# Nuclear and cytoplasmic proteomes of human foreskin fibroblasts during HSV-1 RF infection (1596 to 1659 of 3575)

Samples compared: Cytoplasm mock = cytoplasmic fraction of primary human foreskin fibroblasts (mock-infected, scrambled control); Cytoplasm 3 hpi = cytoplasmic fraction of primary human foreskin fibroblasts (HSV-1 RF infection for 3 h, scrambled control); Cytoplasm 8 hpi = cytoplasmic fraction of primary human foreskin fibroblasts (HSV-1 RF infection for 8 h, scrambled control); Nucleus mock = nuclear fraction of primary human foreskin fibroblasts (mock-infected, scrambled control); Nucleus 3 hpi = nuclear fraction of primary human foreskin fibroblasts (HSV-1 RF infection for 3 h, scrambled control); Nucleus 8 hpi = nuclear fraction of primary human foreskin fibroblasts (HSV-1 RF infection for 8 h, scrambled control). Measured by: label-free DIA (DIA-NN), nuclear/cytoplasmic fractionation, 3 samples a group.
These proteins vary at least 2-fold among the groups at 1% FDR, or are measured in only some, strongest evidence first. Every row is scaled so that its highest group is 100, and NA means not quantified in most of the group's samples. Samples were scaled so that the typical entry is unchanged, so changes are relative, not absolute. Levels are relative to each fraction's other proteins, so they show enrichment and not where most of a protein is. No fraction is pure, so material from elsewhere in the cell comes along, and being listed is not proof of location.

DECR2 [Q9NUI1]: Cytoplasm mock = 30, Cytoplasm 3 hpi = 26, Cytoplasm 8 hpi = 27, Nucleus mock = 80, Nucleus 3 hpi = 90, Nucleus 8 hpi = 100; LACC1 [Q8IV20]: Cytoplasm mock = 17, Cytoplasm 3 hpi = 15, Cytoplasm 8 hpi = 21, Nucleus mock = 100, Nucleus 3 hpi = 94, Nucleus 8 hpi = 69; ABCF1 [Q8NE71]: Cytoplasm mock = 98, Cytoplasm 3 hpi = 100, Cytoplasm 8 hpi = 97, Nucleus mock = 16, Nucleus 3 hpi = 21, Nucleus 8 hpi = 25; TADA2B [Q86TJ2]: Cytoplasm mock = 14, Cytoplasm 3 hpi = NA, Cytoplasm 8 hpi = 14, Nucleus mock = 100, Nucleus 3 hpi = 95, Nucleus 8 hpi = 51; ECHS1 [P30084]: Cytoplasm mock = 90, Cytoplasm 3 hpi = 100, Cytoplasm 8 hpi = 90, Nucleus mock = 13, Nucleus 3 hpi = 14, Nucleus 8 hpi = 17; MVD [P53602]: Cytoplasm mock = 88, Cytoplasm 3 hpi = 98, Cytoplasm 8 hpi = 100, Nucleus mock = 29, Nucleus 3 hpi = 12, Nucleus 8 hpi = 23; HSPB6 [O14558]: Cytoplasm mock = 80, Cytoplasm 3 hpi = 100, Cytoplasm 8 hpi = 77, Nucleus mock = 21, Nucleus 3 hpi = 8, Nucleus 8 hpi = 18; DST [Q03001]: Cytoplasm mock = 35, Cytoplasm 3 hpi = 36, Cytoplasm 8 hpi = 34, Nucleus mock = 100, Nucleus 3 hpi = 91, Nucleus 8 hpi = 98; AP3D1 [O14617]: Cytoplasm mock = 98, Cytoplasm 3 hpi = 100, Cytoplasm 8 hpi = 99, Nucleus mock = 29, Nucleus 3 hpi = 24, Nucleus 8 hpi = 18.
SAP30BP [Q9UHR5]: Cytoplasm mock = 16, Cytoplasm 3 hpi = 25, Cytoplasm 8 hpi = 17, Nucleus mock = 100, Nucleus 3 hpi = 86, Nucleus 8 hpi = 51; CTHRC1 [Q96CG8]: Cytoplasm mock = 96, Cytoplasm 3 hpi = 100, Cytoplasm 8 hpi = 77, Nucleus mock = 16, Nucleus 3 hpi = 23, Nucleus 8 hpi = 42; SEC61A1 [P61619]: Cytoplasm mock = 99, Cytoplasm 3 hpi = 87, Cytoplasm 8 hpi = 100, Nucleus mock = 30, Nucleus 3 hpi = 28, Nucleus 8 hpi = 43; SLC30A7 [Q8NEW0]: Cytoplasm mock = 100, Cytoplasm 3 hpi = 82, Cytoplasm 8 hpi = 100, Nucleus mock = 40, Nucleus 3 hpi = 33, Nucleus 8 hpi = 26; LNPK [Q9C0E8]: Cytoplasm mock = 93, Cytoplasm 3 hpi = 100, Cytoplasm 8 hpi = 86, Nucleus mock = 26, Nucleus 3 hpi = 13, Nucleus 8 hpi = NA; DIDO1 [Q9BTC0]: Cytoplasm mock = 20, Cytoplasm 3 hpi = 27, Cytoplasm 8 hpi = 34, Nucleus mock = 100, Nucleus 3 hpi = 90, Nucleus 8 hpi = 34; DRG2 [P55039]: Cytoplasm mock = 83, Cytoplasm 3 hpi = 91, Cytoplasm 8 hpi = 100, Nucleus mock = 28, Nucleus 3 hpi = 25, Nucleus 8 hpi = 29; FARSA [Q9Y285]: Cytoplasm mock = 97, Cytoplasm 3 hpi = 98, Cytoplasm 8 hpi = 100, Nucleus mock = 20, Nucleus 3 hpi = 23, Nucleus 8 hpi = 29; CCNK [O75909]: Cytoplasm mock = 23, Cytoplasm 3 hpi = 18, Cytoplasm 8 hpi = 25, Nucleus mock = 48, Nucleus 3 hpi = 100, Nucleus 8 hpi = 46.
UTP15 [Q8TED0]: Cytoplasm mock = NA, Cytoplasm 3 hpi = NA, Cytoplasm 8 hpi = 17, Nucleus mock = 86, Nucleus 3 hpi = 100, Nucleus 8 hpi = 100; DDX41 [Q9UJV9]: Cytoplasm mock = 22, Cytoplasm 3 hpi = 24, Cytoplasm 8 hpi = 30, Nucleus mock = 100, Nucleus 3 hpi = 90, Nucleus 8 hpi = 54; SLMAP [Q14BN4]: Cytoplasm mock = 88, Cytoplasm 3 hpi = 100, Cytoplasm 8 hpi = 96, Nucleus mock = 13, Nucleus 3 hpi = NA, Nucleus 8 hpi = NA; ZNHIT6 [Q9NWK9]: Cytoplasm mock = 21, Cytoplasm 3 hpi = 15, Cytoplasm 8 hpi = 33, Nucleus mock = 100, Nucleus 3 hpi = 62, Nucleus 8 hpi = NA; C10orf67 [Q8IYJ2]: Cytoplasm mock = 14, Cytoplasm 3 hpi = 18, Cytoplasm 8 hpi = NA, Nucleus mock = 100, Nucleus 3 hpi = 63, Nucleus 8 hpi = 30; HELLS [Q9NRZ9]: Cytoplasm mock = 26, Cytoplasm 3 hpi = 14, Cytoplasm 8 hpi = NA, Nucleus mock = 84, Nucleus 3 hpi = 100, Nucleus 8 hpi = 71; PFKP [Q01813]: Cytoplasm mock = 100, Cytoplasm 3 hpi = 94, Cytoplasm 8 hpi = 100, Nucleus mock = 22, Nucleus 3 hpi = 21, Nucleus 8 hpi = 25; PRKAR1A [P10644]: Cytoplasm mock = 99, Cytoplasm 3 hpi = 100, Cytoplasm 8 hpi = 83, Nucleus mock = 31, Nucleus 3 hpi = 21, Nucleus 8 hpi = 28; HCFC2 [Q9Y5Z7]: Cytoplasm mock = 19, Cytoplasm 3 hpi = 16, Cytoplasm 8 hpi = 25, Nucleus mock = 100, Nucleus 3 hpi = 94, Nucleus 8 hpi = 26.
ANAPC5 [Q9UJX4]: Cytoplasm mock = 25, Cytoplasm 3 hpi = 27, Cytoplasm 8 hpi = 26, Nucleus mock = 93, Nucleus 3 hpi = 100, Nucleus 8 hpi = 78; TASOR2 [Q5VWN6]: Cytoplasm mock = 17, Cytoplasm 3 hpi = 13, Cytoplasm 8 hpi = 19, Nucleus mock = 97, Nucleus 3 hpi = 100, Nucleus 8 hpi = 68; ASNS [P08243]: Cytoplasm mock = 98, Cytoplasm 3 hpi = 89, Cytoplasm 8 hpi = 100, Nucleus mock = 18, Nucleus 3 hpi = 17, Nucleus 8 hpi = 31; WDR76 [Q9H967]: Cytoplasm mock = 22, Cytoplasm 3 hpi = 19, Cytoplasm 8 hpi = 21, Nucleus mock = 90, Nucleus 3 hpi = 100, Nucleus 8 hpi = 71; CWC15 [Q9P013]: Cytoplasm mock = 25, Cytoplasm 3 hpi = 24, Cytoplasm 8 hpi = 26, Nucleus mock = 100, Nucleus 3 hpi = 91, Nucleus 8 hpi = 33; RAB32 [Q13637]: Cytoplasm mock = 97, Cytoplasm 3 hpi = 99, Cytoplasm 8 hpi = 100, Nucleus mock = 29, Nucleus 3 hpi = 27, Nucleus 8 hpi = 34; ATP5PD [O75947]: Cytoplasm mock = 86, Cytoplasm 3 hpi = 100, Cytoplasm 8 hpi = 99, Nucleus mock = 23, Nucleus 3 hpi = 21, Nucleus 8 hpi = 33; NTMT1 [Q9BV86]: Cytoplasm mock = 83, Cytoplasm 3 hpi = 56, Cytoplasm 8 hpi = 100, Nucleus mock = 19, Nucleus 3 hpi = 10, Nucleus 8 hpi = NA; RASA3 [Q14644]: Cytoplasm mock = 25, Cytoplasm 3 hpi = 21, Cytoplasm 8 hpi = 21, Nucleus mock = 52, Nucleus 3 hpi = 91, Nucleus 8 hpi = 100.
GID8 [Q9NWU2]: Cytoplasm mock = 13, Cytoplasm 3 hpi = 13, Cytoplasm 8 hpi = 19, Nucleus mock = 100, Nucleus 3 hpi = 82, Nucleus 8 hpi = 45; HSD17B11 [Q8NBQ5]: Cytoplasm mock = 30, Cytoplasm 3 hpi = 31, Cytoplasm 8 hpi = 29, Nucleus mock = 43, Nucleus 3 hpi = 54, Nucleus 8 hpi = 100; MSI2 [Q96DH6]: Cytoplasm mock = 22, Cytoplasm 3 hpi = 14, Cytoplasm 8 hpi = NA, Nucleus mock = 47, Nucleus 3 hpi = 63, Nucleus 8 hpi = 100; RAB3GAP2 [Q9H2M9]: Cytoplasm mock = 90, Cytoplasm 3 hpi = 93, Cytoplasm 8 hpi = 100, Nucleus mock = 21, Nucleus 3 hpi = 7, Nucleus 8 hpi = 10; NSMCE3 [Q96MG7]: Cytoplasm mock = 20, Cytoplasm 3 hpi = 12, Cytoplasm 8 hpi = 11, Nucleus mock = 90, Nucleus 3 hpi = 100, Nucleus 8 hpi = 83; PLOD3 [O60568]: Cytoplasm mock = 100, Cytoplasm 3 hpi = 87, Cytoplasm 8 hpi = 90, Nucleus mock = 37, Nucleus 3 hpi = 27, Nucleus 8 hpi = 45; SLC44A1 [Q8WWI5]: Cytoplasm mock = 100, Cytoplasm 3 hpi = 82, Cytoplasm 8 hpi = 76, Nucleus mock = 33, Nucleus 3 hpi = 33, Nucleus 8 hpi = 16; RASA2 [Q15283]: Cytoplasm mock = 83, Cytoplasm 3 hpi = 95, Cytoplasm 8 hpi = 100, Nucleus mock = 19, Nucleus 3 hpi = 14, Nucleus 8 hpi = NA; RPS25 [P62851]: Cytoplasm mock = 94, Cytoplasm 3 hpi = 93, Cytoplasm 8 hpi = 100, Nucleus mock = 41, Nucleus 3 hpi = 29, Nucleus 8 hpi = 51.
RGMB [Q6NW40]: Cytoplasm mock = 16, Cytoplasm 3 hpi = NA, Cytoplasm 8 hpi = NA, Nucleus mock = 100, Nucleus 3 hpi = 94, Nucleus 8 hpi = 45; VAC14 [Q08AM6]: Cytoplasm mock = 86, Cytoplasm 3 hpi = 94, Cytoplasm 8 hpi = 100, Nucleus mock = 13, Nucleus 3 hpi = 14, Nucleus 8 hpi = 19; FIS1 [Q9Y3D6]: Cytoplasm mock = 86, Cytoplasm 3 hpi = 100, Cytoplasm 8 hpi = 94, Nucleus mock = 9, Nucleus 3 hpi = 33, Nucleus 8 hpi = 12; PPM1F [P49593]: Cytoplasm mock = 83, Cytoplasm 3 hpi = 81, Cytoplasm 8 hpi = 100, Nucleus mock = 9, Nucleus 3 hpi = NA, Nucleus 8 hpi = NA; IQGAP1 [P46940]: Cytoplasm mock = 98, Cytoplasm 3 hpi = 100, Cytoplasm 8 hpi = 96, Nucleus mock = 32, Nucleus 3 hpi = 26, Nucleus 8 hpi = 37; CC2D1A [Q6P1N0]: Cytoplasm mock = 29, Cytoplasm 3 hpi = 27, Cytoplasm 8 hpi = 29, Nucleus mock = 87, Nucleus 3 hpi = 87, Nucleus 8 hpi = 100; SUPT4H1 [P63272]: Cytoplasm mock = 25, Cytoplasm 3 hpi = 25, Cytoplasm 8 hpi = 25, Nucleus mock = 72, Nucleus 3 hpi = 100, Nucleus 8 hpi = 78; GORASP1 [Q9BQQ3]: Cytoplasm mock = 19, Cytoplasm 3 hpi = 22, Cytoplasm 8 hpi = NA, Nucleus mock = 100, Nucleus 3 hpi = 75, Nucleus 8 hpi = 98; UBQLN2 [Q9UHD9]: Cytoplasm mock = 92, Cytoplasm 3 hpi = 97, Cytoplasm 8 hpi = 100, Nucleus mock = 20, Nucleus 3 hpi = 35, Nucleus 8 hpi = 77.
FUBP1 [Q96AE4]: Cytoplasm mock = 97, Cytoplasm 3 hpi = 97, Cytoplasm 8 hpi = 100, Nucleus mock = 53, Nucleus 3 hpi = 39, Nucleus 8 hpi = 27; DCAF7 [P61962]: Cytoplasm mock = 18, Cytoplasm 3 hpi = 18, Cytoplasm 8 hpi = 15, Nucleus mock = 41, Nucleus 3 hpi = 46, Nucleus 8 hpi = 100; LCP1/PLS3 [P13796]: Cytoplasm mock = 93, Cytoplasm 3 hpi = 100, Cytoplasm 8 hpi = 100, Nucleus mock = 24, Nucleus 3 hpi = 34, Nucleus 8 hpi = 42; CTDNEP1 [O95476]: Cytoplasm mock = 31, Cytoplasm 3 hpi = 28, Cytoplasm 8 hpi = 28, Nucleus mock = 78, Nucleus 3 hpi = 100, Nucleus 8 hpi = 72; CRYZ [Q08257]: Cytoplasm mock = 98, Cytoplasm 3 hpi = 91, Cytoplasm 8 hpi = 100, Nucleus mock = 18, Nucleus 3 hpi = NA, Nucleus 8 hpi = 14; SAR1B [Q9Y6B6]: Cytoplasm mock = 91, Cytoplasm 3 hpi = 100, Cytoplasm 8 hpi = 81, Nucleus mock = 17, Nucleus 3 hpi = NA, Nucleus 8 hpi = NA; ESF1 [Q9H501]: Cytoplasm mock = 15, Cytoplasm 3 hpi = 8, Cytoplasm 8 hpi = 11, Nucleus mock = 100, Nucleus 3 hpi = 73, Nucleus 8 hpi = 69; XPOT [O43592]: Cytoplasm mock = 100, Cytoplasm 3 hpi = 94, Cytoplasm 8 hpi = 100, Nucleus mock = 21, Nucleus 3 hpi = 18, Nucleus 8 hpi = 19; BAG3 [O95817]: Cytoplasm mock = 83, Cytoplasm 3 hpi = 100, Cytoplasm 8 hpi = 81, Nucleus mock = 19, Nucleus 3 hpi = 21, Nucleus 8 hpi = 41.
ACVR1 [Q04771]: Cytoplasm mock = 25, Cytoplasm 3 hpi = NA, Cytoplasm 8 hpi = 8, Nucleus mock = 100, Nucleus 3 hpi = 41, Nucleus 8 hpi = NA.